## Protein levels in human early-stage lung adenocarcinoma, squamous cell carcinoma and large cell carcinoma tumours (1 to 133 of 266)

Surgically resected early-stage non-small cell lung cancer tumours were lysed whole and profiled by isobaric-tag proteomics, with each tumour measured against a common pooled reference. The three main histological subtypes are compared. Adenocarcinoma arises from glandular cells, squamous cell carcinoma resembles the stratified epithelium of skin and airway basal cells, and large cell carcinoma is a poorly differentiated tumour defined largely by lacking glandular or squamous features.

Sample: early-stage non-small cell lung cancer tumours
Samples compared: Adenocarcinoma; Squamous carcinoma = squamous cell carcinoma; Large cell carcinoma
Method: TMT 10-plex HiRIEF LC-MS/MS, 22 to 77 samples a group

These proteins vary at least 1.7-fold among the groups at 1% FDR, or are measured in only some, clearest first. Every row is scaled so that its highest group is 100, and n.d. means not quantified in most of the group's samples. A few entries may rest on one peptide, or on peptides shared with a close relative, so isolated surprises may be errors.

PKP1 Plakophilin-1	Adenocarcinoma = 15, Squamous carcinoma = 100, Large cell carcinoma = 12
DSG3 Desmoglein-3	Adenocarcinoma = 13, Squamous carcinoma = 100, Large cell carcinoma = 12
TRIM29 Tripartite motif-containing protein 29	Adenocarcinoma = 15, Squamous carcinoma = 100, Large cell carcinoma = 13
S100A2 Protein S100-A2	Adenocarcinoma = 14, Squamous carcinoma = 100, Large cell carcinoma = 11
CLCA2 Calcium-activated chloride channel regulator 2	Adenocarcinoma = 22, Squamous carcinoma = 100, Large cell carcinoma = 19
VSNL1 Visinin-like protein 1	Adenocarcinoma = 21, Squamous carcinoma = 100, Large cell carcinoma = 20
FAT2 Protocadherin Fat 2	Adenocarcinoma = 25, Squamous carcinoma = 100, Large cell carcinoma = 23
GBP6 Guanylate-binding protein 6	Adenocarcinoma = 20, Squamous carcinoma = 100, Large cell carcinoma = 17
SERPINB13 Serpin B13	Adenocarcinoma = 18, Squamous carcinoma = 100, Large cell carcinoma = 18
SERPINB5 Serpin B5	Adenocarcinoma = 21, Squamous carcinoma = 100, Large cell carcinoma = 21
DST Dystonin	Adenocarcinoma = 30, Squamous carcinoma = 100, Large cell carcinoma = 30
COL7A1 Collagen alpha-1(VII) chain	Adenocarcinoma = 32, Squamous carcinoma = 100, Large cell carcinoma = 30
FAM83B Protein FAM83B	Adenocarcinoma = 32, Squamous carcinoma = 100, Large cell carcinoma = 32
NECTIN1 Nectin-1	Adenocarcinoma = 34, Squamous carcinoma = 100, Large cell carcinoma = 34
A2ML1 Alpha-2-macroglobulin-like protein 1	Adenocarcinoma = 26, Squamous carcinoma = 100, Large cell carcinoma = 24
ANXA8L1 Annexin A8-like protein 1	Adenocarcinoma = 26, Squamous carcinoma = 100, Large cell carcinoma = 22
PTPRZ1 Receptor-type tyrosine-protein phosphatase zeta	Adenocarcinoma = 29, Squamous carcinoma = 100, Large cell carcinoma = 26
IRF6 Interferon regulatory factor 6	Adenocarcinoma = 33, Squamous carcinoma = 100, Large cell carcinoma = 34
COL17A1 Collagen alpha-1(XVII) chain	Adenocarcinoma = 27, Squamous carcinoma = 100, Large cell carcinoma = 23
CAPNS2 Calpain small subunit 2	Adenocarcinoma = 29, Squamous carcinoma = 100, Large cell carcinoma = 27
CLDN1 Claudin-1	Adenocarcinoma = 46, Squamous carcinoma = 100, Large cell carcinoma = 36
JAG1 Protein jagged-1	Adenocarcinoma = 41, Squamous carcinoma = 100, Large cell carcinoma = 37
LYPD3 Ly6/PLAUR domain-containing protein 3	Adenocarcinoma = 27, Squamous carcinoma = 100, Large cell carcinoma = 27
LGALS7 Galectin-7	Adenocarcinoma = 30, Squamous carcinoma = 100, Large cell carcinoma = 29
PPP1R14C Protein phosphatase 1 regulatory subunit 14C	Adenocarcinoma = 38, Squamous carcinoma = 100, Large cell carcinoma = 26
GPC1 Glypican-1	Adenocarcinoma = 43, Squamous carcinoma = 100, Large cell carcinoma = 42
TNS4 Tensin-4	Adenocarcinoma = 41, Squamous carcinoma = 100, Large cell carcinoma = 33
ABCC5 ATP-binding cassette sub-family C member 5	Adenocarcinoma = 40, Squamous carcinoma = 100, Large cell carcinoma = 45
ACSL5 Long-chain-fatty-acid--CoA ligase 5	Adenocarcinoma = 100, Squamous carcinoma = 39, Large cell carcinoma = 57
CELSR2 Cadherin EGF LAG seven-pass G-type receptor 2	Adenocarcinoma = 50, Squamous carcinoma = 100, Large cell carcinoma = 47
JUP Junction plakoglobin	Adenocarcinoma = 48, Squamous carcinoma = 100, Large cell carcinoma = 45
PARD6G Partitioning defective 6 homolog gamma	Adenocarcinoma = 52, Squamous carcinoma = 100, Large cell carcinoma = 51
FST Follistatin	Adenocarcinoma = 30, Squamous carcinoma = 100, Large cell carcinoma = 33
SLC2A1 Solute carrier family 2, facilitated glucose transporter member 1	Adenocarcinoma = 43, Squamous carcinoma = 100, Large cell carcinoma = 50
DSP Desmoplakin	Adenocarcinoma = 37, Squamous carcinoma = 100, Large cell carcinoma = 34
ADH7 alcohol dehydrogenase 7 (class IV), mu or sigma polypeptide	Adenocarcinoma = 35, Squamous carcinoma = 100, Large cell carcinoma = 34
MMP10 Stromelysin-2	Adenocarcinoma = 39, Squamous carcinoma = 100, Large cell carcinoma = 33
TMEM40 Transmembrane protein 40	Adenocarcinoma = 39, Squamous carcinoma = 100, Large cell carcinoma = 35
SMIM22 Small integral membrane protein 22	Adenocarcinoma = 100, Squamous carcinoma = 38, Large cell carcinoma = 44
KCTD15 BTB/POZ domain-containing protein KCTD15	Adenocarcinoma = 45, Squamous carcinoma = 100, Large cell carcinoma = 51
DPYSL2 dihydropyrimidinase like 2	Adenocarcinoma = 100, Squamous carcinoma = 39, Large cell carcinoma = 68
NAPSA Napsin-A	Adenocarcinoma = 100, Squamous carcinoma = 37, Large cell carcinoma = 43
SLC34A2 Sodium-dependent phosphate transport protein 2B	Adenocarcinoma = 100, Squamous carcinoma = 28, Large cell carcinoma = 41
DUSP14 Dual specificity protein phosphatase 14	Adenocarcinoma = 48, Squamous carcinoma = 100, Large cell carcinoma = 46
WNT5A Protein Wnt-5a	Adenocarcinoma = 49, Squamous carcinoma = 100, Large cell carcinoma = 44
XXYLT1 Xyloside xylosyltransferase 1	Adenocarcinoma = 54, Squamous carcinoma = 100, Large cell carcinoma = 61
SLC44A4 Choline transporter-like protein 4	Adenocarcinoma = 100, Squamous carcinoma = 35, Large cell carcinoma = 41
SOX2 Transcription factor SOX-2	Adenocarcinoma = 45, Squamous carcinoma = 100, Large cell carcinoma = 43
FERMT1 Fermitin family homolog 1	Adenocarcinoma = 49, Squamous carcinoma = 100, Large cell carcinoma = 40
SLC16A1 Monocarboxylate transporter 1	Adenocarcinoma = 47, Squamous carcinoma = 100, Large cell carcinoma = 63
GPR39 G-protein coupled receptor 39	Adenocarcinoma = 100, Squamous carcinoma = 43, Large cell carcinoma = 65
PEDS1 Plasmanylethanolamine desaturase 1	Adenocarcinoma = 46, Squamous carcinoma = 100, Large cell carcinoma = 55
IL1RN Interleukin-1 receptor antagonist protein	Adenocarcinoma = 38, Squamous carcinoma = 100, Large cell carcinoma = 34
RNF168 E3 ubiquitin-protein ligase RNF168	Adenocarcinoma = 47, Squamous carcinoma = 100, Large cell carcinoma = 57
MARK1 microtubule affinity regulating kinase 1	Adenocarcinoma = 53, Squamous carcinoma = 100, Large cell carcinoma = 47
SLC1A4 Neutral amino acid transporter A	Adenocarcinoma = 49, Squamous carcinoma = 100, Large cell carcinoma = 46
RASEF Ras and EF-hand domain-containing protein	Adenocarcinoma = 100, Squamous carcinoma = 49, Large cell carcinoma = 68
VANGL2 Vang-like protein 2	Adenocarcinoma = 45, Squamous carcinoma = 100, Large cell carcinoma = 44
SLC38A2 Sodium-coupled neutral amino acid symporter 2	Adenocarcinoma = 53, Squamous carcinoma = 100, Large cell carcinoma = 61
GJA1 Gap junction alpha-1 protein	Adenocarcinoma = 39, Squamous carcinoma = 100, Large cell carcinoma = 45
FAM83F Protein FAM83F	Adenocarcinoma = 41, Squamous carcinoma = 100, Large cell carcinoma = 43
FGFBP1 Fibroblast growth factor-binding protein 1	Adenocarcinoma = 41, Squamous carcinoma = 100, Large cell carcinoma = 32
ATP11A Phospholipid-transporting ATPase IH	Adenocarcinoma = 100, Squamous carcinoma = 52, Large cell carcinoma = 65
SDC1 Syndecan-1	Adenocarcinoma = 55, Squamous carcinoma = 100, Large cell carcinoma = 41
MAGEA4 Melanoma-associated antigen 4	Adenocarcinoma = 40, Squamous carcinoma = 100, Large cell carcinoma = 47
RAB17 Ras-related protein Rab-17	Adenocarcinoma = 100, Squamous carcinoma = 50, Large cell carcinoma = 80
EDARADD EDAR associated death domain	Adenocarcinoma = 42, Squamous carcinoma = 100, Large cell carcinoma = 48
SERPINB2 Plasminogen activator inhibitor 2	Adenocarcinoma = 43, Squamous carcinoma = 100, Large cell carcinoma = 43
MAGEA9 Melanoma-associated antigen 9	Adenocarcinoma = 33, Squamous carcinoma = 100, Large cell carcinoma = 32
TMEM45B Transmembrane protein 45B	Adenocarcinoma = 100, Squamous carcinoma = 40, Large cell carcinoma = 86
ARHGEF38 Rho guanine nucleotide exchange factor 38	Adenocarcinoma = 100, Squamous carcinoma = 50, Large cell carcinoma = 82
IGF2BP2 Insulin-like growth factor 2 mRNA-binding protein 2	Adenocarcinoma = 43, Squamous carcinoma = 100, Large cell carcinoma = 53
DIPK2A Divergent protein kinase domain 2A	Adenocarcinoma = 54, Squamous carcinoma = 100, Large cell carcinoma = 57
DSC2 Desmocollin-2	Adenocarcinoma = 47, Squamous carcinoma = 100, Large cell carcinoma = 51
TP73 tumor protein p73	Adenocarcinoma = 56, Squamous carcinoma = 100, Large cell carcinoma = 63
NKX2-1 Homeobox protein Nkx-2.1	Adenocarcinoma = 100, Squamous carcinoma = 45, Large cell carcinoma = 73
FLNB Filamin-B	Adenocarcinoma = 100, Squamous carcinoma = 47, Large cell carcinoma = 57
ITGB8 Integrin beta-8	Adenocarcinoma = 51, Squamous carcinoma = 100, Large cell carcinoma = 43
KRT7 Keratin, type II cytoskeletal 7	Adenocarcinoma = 100, Squamous carcinoma = 41, Large cell carcinoma = 70
ABCC3 ATP-binding cassette sub-family C member 3	Adenocarcinoma = 100, Squamous carcinoma = 44, Large cell carcinoma = 66
AGR2 Anterior gradient protein 2 homolog	Adenocarcinoma = 100, Squamous carcinoma = 43, Large cell carcinoma = 54
ACAD8 Isobutyryl-CoA dehydrogenase, mitochondrial	Adenocarcinoma = 100, Squamous carcinoma = 53, Large cell carcinoma = 63
ASAH1 N-acylsphingosine amidohydrolase 1	Adenocarcinoma = 100, Squamous carcinoma = 54, Large cell carcinoma = 70
SKA3 Spindle and kinetochore-associated protein 3	Adenocarcinoma = 44, Squamous carcinoma = 100, Large cell carcinoma = 83
LRATD1 Protein LRATD1	Adenocarcinoma = 44, Squamous carcinoma = 100, Large cell carcinoma = 43
PALM3 Paralemmin-3	Adenocarcinoma = 100, Squamous carcinoma = 42, Large cell carcinoma = 65
ICA1 Islet cell autoantigen 1	Adenocarcinoma = 100, Squamous carcinoma = 57, Large cell carcinoma = 94
CD109 CD109 antigen	Adenocarcinoma = 54, Squamous carcinoma = 100, Large cell carcinoma = 56
CIP2A Protein CIP2A	Adenocarcinoma = 51, Squamous carcinoma = 80, Large cell carcinoma = 100
PSAT1 Phosphoserine aminotransferase	Adenocarcinoma = 50, Squamous carcinoma = 100, Large cell carcinoma = 82
NCAPG Condensin complex subunit 3	Adenocarcinoma = 52, Squamous carcinoma = 91, Large cell carcinoma = 100
KLRG2 Killer cell lectin-like receptor subfamily G member 2	Adenocarcinoma = 36, Squamous carcinoma = 100, Large cell carcinoma = 40
GOLM1 Golgi membrane protein 1	Adenocarcinoma = 100, Squamous carcinoma = 56, Large cell carcinoma = 84
FZD6 Frizzled-6	Adenocarcinoma = 62, Squamous carcinoma = 100, Large cell carcinoma = 54
CIB1 Calcium and integrin-binding protein 1	Adenocarcinoma = 100, Squamous carcinoma = 56, Large cell carcinoma = 75
SLC38A1 Sodium-coupled neutral amino acid symporter 1	Adenocarcinoma = 57, Squamous carcinoma = 100, Large cell carcinoma = 76
AURKB aurora kinase B	Adenocarcinoma = 46, Squamous carcinoma = 76, Large cell carcinoma = 100
HKDC1 Hexokinase HKDC1	Adenocarcinoma = 100, Squamous carcinoma = 47, Large cell carcinoma = 61
ITGB4 Integrin beta-4	Adenocarcinoma = 51, Squamous carcinoma = 100, Large cell carcinoma = 37
TMC5 Transmembrane channel-like protein 5	Adenocarcinoma = 100, Squamous carcinoma = 53, Large cell carcinoma = 74
IGSF3 Immunoglobulin superfamily member 3	Adenocarcinoma = 62, Squamous carcinoma = 100, Large cell carcinoma = 56
VSTM2L V-set and transmembrane domain-containing protein 2-like protein	Adenocarcinoma = 100, Squamous carcinoma = 43, Large cell carcinoma = 72
PIGR Polymeric immunoglobulin receptor	Adenocarcinoma = 100, Squamous carcinoma = 45, Large cell carcinoma = 44
NCAPD2 Condensin complex subunit 1	Adenocarcinoma = 58, Squamous carcinoma = 97, Large cell carcinoma = 100
LAMA1 Laminin subunit alpha-1	Adenocarcinoma = 51, Squamous carcinoma = 100, Large cell carcinoma = 48
BCL2L15 Bcl-2-like protein 15	Adenocarcinoma = 100, Squamous carcinoma = 52, Large cell carcinoma = 52
MCM7 DNA replication licensing factor MCM7	Adenocarcinoma = 54, Squamous carcinoma = 100, Large cell carcinoma = 93
MCM2 DNA replication licensing factor MCM2	Adenocarcinoma = 54, Squamous carcinoma = 100, Large cell carcinoma = 97
KIF15 Kinesin-like protein KIF15	Adenocarcinoma = 53, Squamous carcinoma = 84, Large cell carcinoma = 100
OCLN Occludin	Adenocarcinoma = 100, Squamous carcinoma = 55, Large cell carcinoma = 70
SYTL2 synaptotagmin like 2	Adenocarcinoma = 100, Squamous carcinoma = 50, Large cell carcinoma = 63
KRT18 Keratin, type I cytoskeletal 18	Adenocarcinoma = 100, Squamous carcinoma = 51, Large cell carcinoma = 69
WNK2 WNK lysine deficient protein kinase 2	Adenocarcinoma = 48, Squamous carcinoma = 100, Large cell carcinoma = 44
NDUFA4L2 NADH dehydrogenase [ubiquinone] 1 alpha subcomplex subunit 4-like 2	Adenocarcinoma = 45, Squamous carcinoma = 100, Large cell carcinoma = 43
DDAH1 N(G),N(G)-dimethylarginine dimethylaminohydrolase 1	Adenocarcinoma = 100, Squamous carcinoma = 56, Large cell carcinoma = 65
SKA1 SKA complex subunit 1	Adenocarcinoma = 52, Squamous carcinoma = 100, Large cell carcinoma = 91
HELLS Lymphoid-specific helicase	Adenocarcinoma = 56, Squamous carcinoma = 100, Large cell carcinoma = 91
MCM6 DNA replication licensing factor MCM6	Adenocarcinoma = 55, Squamous carcinoma = 100, Large cell carcinoma = 96
PGAP1 GPI inositol-deacylase	Adenocarcinoma = 61, Squamous carcinoma = 100, Large cell carcinoma = 56
GLB1L2 galactosidase beta 1 like 2	Adenocarcinoma = 100, Squamous carcinoma = 51, Large cell carcinoma = 79
PLEKHA6 pleckstrin homology domain containing A6	Adenocarcinoma = 100, Squamous carcinoma = 49, Large cell carcinoma = 92
PPP1R9A Neurabin-1	Adenocarcinoma = 100, Squamous carcinoma = 56, Large cell carcinoma = 86
TFAP2C Transcription factor AP-2 gamma	Adenocarcinoma = 45, Squamous carcinoma = 100, Large cell carcinoma = 49
KNTC1 Kinetochore-associated protein 1	Adenocarcinoma = 54, Squamous carcinoma = 85, Large cell carcinoma = 100
FMO5 Flavin-containing monooxygenase 5	Adenocarcinoma = 100, Squamous carcinoma = 50, Large cell carcinoma = 67
SLC1A3 solute carrier family 1 member 3	Adenocarcinoma = 50, Squamous carcinoma = 100, Large cell carcinoma = 54
ANLN Anillin	Adenocarcinoma = 48, Squamous carcinoma = 81, Large cell carcinoma = 100
SFN 14-3-3 protein sigma	Adenocarcinoma = 51, Squamous carcinoma = 100, Large cell carcinoma = 49
KIF11 Kinesin-like protein KIF11	Adenocarcinoma = 53, Squamous carcinoma = 92, Large cell carcinoma = 100
ECT2 Protein ECT2	Adenocarcinoma = 54, Squamous carcinoma = 92, Large cell carcinoma = 100
FBP1 Fructose-1,6-bisphosphatase 1	Adenocarcinoma = 100, Squamous carcinoma = 53, Large cell carcinoma = 81
TTK Dual specificity protein kinase TTK	Adenocarcinoma = 57, Squamous carcinoma = 100, Large cell carcinoma = 91
STARD5 StAR-related lipid transfer protein 5	Adenocarcinoma = 56, Squamous carcinoma = 100, Large cell carcinoma = 54

The proteins that vary most are dominated by a squamous differentiation programme that is highest in squamous tumours: desmosome components (PKP1, DSG3, junction plakoglobin), basal epithelial and hemidesmosome proteins (COL17A1, COL7A1, TRIM29, S100A2, galectin-7) and squamous serpins (SERPINB5, SERPINB13). Simple-epithelium and glandular proteins such as KRT18, TSPAN8 and ACSL5 are instead highest in adenocarcinoma. Large cell carcinomas mostly sit close to adenocarcinoma for these proteins. Bulk tumour pieces also contain stroma and immune cells, which contribute to each profile.